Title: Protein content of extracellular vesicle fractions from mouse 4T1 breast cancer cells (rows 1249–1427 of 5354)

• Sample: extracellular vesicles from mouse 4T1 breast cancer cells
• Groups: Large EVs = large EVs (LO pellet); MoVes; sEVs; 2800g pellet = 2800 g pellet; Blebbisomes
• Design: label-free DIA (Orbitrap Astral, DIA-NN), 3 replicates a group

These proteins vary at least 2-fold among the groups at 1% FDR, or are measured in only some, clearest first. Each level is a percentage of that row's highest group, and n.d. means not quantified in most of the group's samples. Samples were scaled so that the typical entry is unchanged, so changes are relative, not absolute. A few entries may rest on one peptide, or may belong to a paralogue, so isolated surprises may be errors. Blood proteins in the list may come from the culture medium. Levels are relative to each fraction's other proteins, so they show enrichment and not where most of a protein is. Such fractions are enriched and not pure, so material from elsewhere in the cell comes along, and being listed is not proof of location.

gene	protein	Large EVs	MoVes	sEVs	2800g pellet	Blebbisomes
Aldh3b1	Aldehyde dehydrogenase family 3 member B1	74	46	26	100	13
Pfas	Phosphoribosylformylglycinamidine synthase	100	13	41	86	41
Slc44a2	Choline transporter-like protein 2	17	83	100	16	17
Rps27a	Ubiquitin-ribosomal protein eS31 fusion protein	18	94	100	14	23
Rdh11	Retinol dehydrogenase 11	62	77	14	100	99
Me3	NADP-dependent malic enzyme, mitochondrial	8	100	n.d.	37	86
Pa2g4	Proliferation-associated protein 2G4	84	14	54	100	47
Acot8	Acyl-coenzyme A thioesterase 8	27	68	5	100	52
Kiaa2013	Uncharacterized protein KIAA2013	14	100	12	46	28
L1cam	Neural cell adhesion molecule L1	10	100	9	11	25
Atrn	Attractin	10	100	24	14	15
Atp1b3	Sodium/potassium-transporting ATPase subunit beta-3	27	100	14	42	27
Ubap1	Ubiquitin-associated protein 1	21	18	100	6	17
Slc67a1	Solute carrier family 22 member 18	43	21	3	100	25
Rps26	Small ribosomal subunit protein eS26	60	5	100	89	24
Fdft1	Squalene synthase	7	27	7	12	100
Ndufa9	NADH dehydrogenase [ubiquinone] 1 alpha subcomplex subunit 9, mitochondrial	12	100	2	45	65
Cdk1	Cyclin-dependent kinase 1	59	28	100	12	95
Umps	Uridine 5'-monophosphate synthase	100	12	92	35	60
Cpb2	Carboxypeptidase B2	45	n.d.	100	5	22
Rras	Ras-related protein R-Ras	44	11	100	20	22
Ntn1	Netrin-1	5	7	100	12	3
Mrpl27	Large ribosomal subunit protein bL27m	7	100	n.d.	34	64
Trp53i11	Tumor protein p53-inducible protein 11	21	n.d.	7	100	13
Mrps18a	Large ribosomal subunit protein mL66	5	100	n.d.	15	21
Srsf2	Serine/arginine-rich splicing factor 2	7	n.d.	100	10	21
Mpzl3	Myelin protein zero-like protein 3	7	100	40	6	16
Ctbp1	C-terminal-binding protein 1	100	6	79	73	37
Agpat5	1-acyl-sn-glycerol-3-phosphate acyltransferase epsilon	13	45	3	52	100
Tmem97	Sigma intracellular receptor 2	28	100	5	80	55
Col6a1	Collagen alpha-1(VI) chain	6	6	100	8	4
Psmc1	26S proteasome regulatory subunit 4	59	9	100	39	51
Marchf5	E3 ubiquitin-protein ligase MARCHF5	12	70	4	53	100
Ifitm3	Interferon-induced transmembrane protein 3	14	24	100	20	20
Efnb2	Ephrin-B2	7	13	100	8	8
Mrs2	Magnesium transporter MRS2 homolog, mitochondrial	6	100	n.d.	27	95
Galk1	Galactokinase	100	12	98	45	39
Tmem19	Transmembrane protein 19	28	n.d.	5	100	23
Psmc3	26S proteasome regulatory subunit 6A	59	12	100	39	47
Eif1ax	Eukaryotic translation initiation factor 1A, X-chromosomal	67	7	36	100	28
Fam210a	Protein FAM210A	9	99	n.d.	61	100
Ndufa5	NADH dehydrogenase [ubiquinone] 1 alpha subcomplex subunit 5	11	100	n.d.	59	67
Idh3g	Isocitrate dehydrogenase [NAD] subunit gamma 1, mitochondrial	11	22	2	37	100
Hnrnpk	Heterogeneous nuclear ribonucleoprotein K	100	8	93	60	84
Anxa2	Annexin A2	75	15	18	100	18
Gabarapl2	Gamma-aminobutyric acid receptor-associated protein-like 2	13	100	48	12	84
Plod1	Procollagen-lysine,2-oxoglutarate 5-dioxygenase 1	11	100	16	25	32
Mtdh	Protein LYRIC	57	89	10	100	42
Lias	Lipoyl synthase, mitochondrial	9	97	n.d.	20	100
Mgat1	Alpha-1,3-mannosyl-glycoprotein 2-beta-N-acetylglucosaminyltransferase	16	100	20	67	27
Snrpa1	U2 small nuclear ribonucleoprotein A'	100	11	75	87	38
Slc33a1	Acetyl-coenzyme A transporter 1	26	27	8	100	40
Xpo4	Exportin-4	100	9	74	57	66
Asns	Asparagine synthetase [glutamine-hydrolyzing]	66	16	100	26	50
Ptk7	Inactive tyrosine-protein kinase 7	18	57	100	14	25
Acaca	Acetyl-CoA carboxylase 1	65	13	100	63	37
Cd2ap	CD2-associated protein	22	18	100	12	19
Coa3	Cytochrome c oxidase assembly factor 3 homolog, mitochondrial	9	55	n.d.	41	100
Acsf2	Medium-chain acyl-CoA ligase ACSF2, mitochondrial	22	39	4	30	100
Ptgr3	Prostaglandin reductase-3	30	50	10	75	100
Myh10	Myosin-10	100	18	16	62	53
Tor1b	Torsin-1B	14	100	9	29	37
Ly6c1	Lymphocyte antigen 6C1	86	76	100	96	4
Micu1	Calcium uptake protein 1, mitochondrial	32	31	5	65	100
Serpinb1b	Leukocyte elastase inhibitor B	5	100	13	3	83
Fads2	Acyl-CoA 6-desaturase	23	20	7	19	100
Zdhhc5	Palmitoyltransferase ZDHHC5	11	28	100	8	11
Glrx2	Glutaredoxin-2, mitochondrial	4	100	6	6	30
Trim14	Tripartite motif-containing protein 14	22	9	100	13	4
Tubgcp3	Gamma-tubulin complex component 3	48	6	100	46	23
Ormdl1	ORM1-like protein 1	24	27	3	49	100
Alg11	GDP-Man:Man(3)GlcNAc(2)-PP-Dol alpha-1,2-mannosyltransferase	43	37	7	80	100
Micos13	MICOS complex subunit MIC13	11	22	n.d.	55	100
Bsg	Basigin	26	100	20	31	14
Q8C708	Transmembrane protein C16orf54 homolog	5	12	100	2	6
Hsd17b11	Estradiol 17-beta-dehydrogenase 11	33	23	10	100	60
Syngr2	Synaptogyrin-2	60	61	7	100	61
Kgd4	Alpha-ketoglutarate dehydrogenase component 4	7	100	n.d.	88	48
Ints7	Integrator complex subunit 7	39	4	100	26	35
Rnf130	E3 ubiquitin-protein ligase RNF130	8	29	100	16	21
Dnmbp	Dynamin-binding protein	75	9	90	57	100
Tnc	Tenascin	5	42	100	12	14
Atp2a2	Sarcoplasmic/endoplasmic reticulum calcium ATPase 2	37	15	7	100	89
Axl	Tyrosine-protein kinase receptor UFO	12	51	100	7	35
Areg	Amphiregulin	1	n.d.	100	1	5
Ston1	Stonin-1	15	21	100	8	13
Naa15	N-alpha-acetyltransferase 15, NatA auxiliary subunit	100	9	57	86	54
Timp1	Metalloproteinase inhibitor 1	7	100	43	6	23
Tpbg	Trophoblast glycoprotein	12	100	13	22	15
Sumf2	Inactive C-alpha-formylglycine-generating enzyme 2	5	100	n.d.	9	36
Pam	Peptidyl-glycine alpha-amidating monooxygenase	29	87	9	100	12
Dglucy	D-glutamate cyclase, mitochondrial	33	25	11	100	61
Ptcd1	Pentatricopeptide repeat-containing protein 1, mitochondrial	9	77	n.d.	7	100
Ccdc91	Coiled-coil domain-containing protein 91	60	n.d.	5	100	19
Raet1c	Retinoic acid early-inducible protein 1-gamma	3	7	100	6	19
Glce	D-glucuronyl C5-epimerase	12	100	11	50	16
Rrm2	Ribonucleoside-diphosphate reductase subunit M2	18	85	34	10	100
Nudt9	ADP-ribose pyrophosphatase, mitochondrial	16	100	10	15	41
Banf1	Barrier-to-autointegration factor	26	100	38	10	33
Endog	Endonuclease G, mitochondrial	2	n.d.	n.d.	n.d.	100
FRRS1	Ferric-chelate reductase 1	15	100	17	29	27
Xpo1	Exportin-1	100	10	47	84	60
Tgfbr2	TGF-beta receptor type-2	11	35	100	6	37
Prss22	Brain-specific serine protease 4	23	83	26	100	11
Vps37d	Vacuolar protein sorting-associated protein 37D	2	n.d.	100	n.d.	n.d.
Adgrg6	Adhesion G-protein coupled receptor G6	9	100	24	19	12
Sh3bgrl3	SH3 domain-binding glutamic acid-rich-like protein 3	26	41	19	11	100
Cd68	Macrosialin	27	100	9	54	27
Srp54	Signal recognition particle subunit SRP54	100	7	40	86	50
Hacd2	Very-long-chain (3R)-3-hydroxyacyl-CoA dehydratase 2	27	100	5	86	53
Atp6v0a1	V-type proton ATPase 116 kDa subunit a 1	56	84	15	100	59
Senp3	Sentrin-specific protease 3	14	n.d.	100	5	15
Cd276	CD276 antigen	17	100	20	20	14
Hsd17b7	3-keto-steroid reductase/17-beta-hydroxysteroid dehydrogenase 7	24	20	6	31	100
Ecpas	Proteasome adapter and scaffold protein ECM29	100	11	95	44	75
Pla2g7	Platelet-activating factor acetylhydrolase	51	34	56	100	10
Nrp2	Neuropilin-2	22	54	100	35	17
Sts	Steryl-sulfatase	24	49	12	100	24
Padi4	Protein-arginine deiminase type-4	24	10	82	100	23
Ggta1	N-acetyllactosaminide alpha-1,3-galactosyltransferase	9	100	17	33	15
Naga	Alpha-N-acetylgalactosaminidase	32	100	12	77	35
Plekhh2	Pleckstrin homology domain-containing family H member 2	31	100	70	70	4
Parp12	Protein mono-ADP-ribosyltransferase PARP12	79	18	100	7	34
Armc10	Armadillo repeat-containing protein 10	97	8	31	100	67
Chid1	Chitinase domain-containing protein 1	14	100	10	26	32
Rhod	Rho-related GTP-binding protein RhoD	31	12	100	10	13
Stim2	Stromal interaction molecule 2	19	100	7	40	38
Arvcf	Splicing regulator ARVCF	22	14	100	7	20
Rnh1	Ribonuclease inhibitor	100	15	67	47	52
Epb41l2	Band 4.1-like protein 2	43	59	100	11	52
Gk	Glycerol kinase	42	81	15	96	100
Tor1a	Torsin-1A	15	100	12	30	38
Rps24	Small ribosomal subunit protein eS24	48	n.d.	100	75	10
Sppl2a	Signal peptide peptidase-like 2A	9	100	13	28	8
Mrpl14	Large ribosomal subunit protein uL14m	6	80	n.d.	17	100
Lif	Leukemia inhibitory factor	3	100	5	7	4
Tns2	Tensin-2	11	12	100	5	16
Cox18	Cytochrome c oxidase assembly protein COX18, mitochondrial	6	100	n.d.	28	86
Rps21	Small ribosomal subunit protein eS21	58	7	26	100	17
Epha4	Ephrin type-A receptor 4	5	36	100	n.d.	14
Tm9sf4	Transmembrane 9 superfamily member 4	20	100	13	83	30
Rpl23	Large ribosomal subunit protein uL14	100	6	66	97	53
Cd74	H-2 class II histocompatibility antigen gamma chain	4	n.d.	n.d.	16	100
Ybx1	Y-box-binding protein 1	81	11	70	100	81
Sh3kbp1	SH3 domain-containing kinase-binding protein 1	27	13	100	12	13
Oxa1l	Mitochondrial inner membrane protein OXA1L	10	100	9	32	93
Lipg	Endothelial lipase	11	28	100	15	9
Txnrd1	Thioredoxin reductase 1, cytoplasmic	42	100	11	33	38
Rtn3	Reticulon-3	62	29	10	89	100
Pygl	Glycogen phosphorylase, liver form	13	n.d.	100	5	30
Exoc4	Exocyst complex component 4	100	12	44	64	65
Ptbp1	Polypyrimidine tract-binding protein 1	100	8	29	47	65
Aco1	Cytoplasmic aconitate hydratase	56	11	100	36	30
Mrps10	Small ribosomal subunit protein uS10m	6	100	n.d.	12	77
Crtap	Cartilage-associated protein	7	100	16	13	24
Hpcal1	Hippocalcin-like protein 1	76	9	27	100	21
B4galnt3	Beta-1,4-N-acetylgalactosaminyltransferase 3	12	100	43	34	20
Bub3	Mitotic checkpoint protein BUB3	60	8	100	37	26
Pkm	Pyruvate kinase PKM	83	18	54	100	50
Mat1a	S-adenosylmethionine synthase isoform type-1	8	n.d.	100	6	n.d.
Srp14	Signal recognition particle 14 kDa protein	100	15	99	89	24
C3	Complement C3	30	100	71	59	16
Septin9	Septin-9	82	16	41	100	47
Copa	Coatomer subunit alpha	100	14	77	84	66
Pkp3	Plakophilin-3	25	17	100	14	37
Marcksl1	MARCKS-related protein	50	37	100	50	16
Smc3	Structural maintenance of chromosomes protein 3	100	11	73	85	42
B3galt4	Beta-1,3-galactosyltransferase 4	7	100	72	26	16
Q99KU6	Bombesin receptor-activated protein C6orf89 homolog	10	100	4	27	39
Adamts1	A disintegrin and metalloproteinase with thrombospondin motifs 1	14	100	86	14	41
Jtb	Protein JTB	6	100	6	39	9
Atp6ap1	V-type proton ATPase subunit S1	21	100	12	54	40
Rce1	CAAX prenyl protease 2	39	92	7	100	70
Tnpo1	Transportin-1	100	14	59	78	96
Csf1	Macrophage colony-stimulating factor 1	7	100	14	17	9
Eftud2	116 kDa U5 small nuclear ribonucleoprotein component	70	12	100	73	45
Krt7	Keratin, type II cytoskeletal 7	85	77	16	87	100
Rpl36a	Large ribosomal subunit protein eL42	100	n.d.	86	98	10
B4galt1	Beta-1,4-galactosyltransferase 1	19	100	17	72	19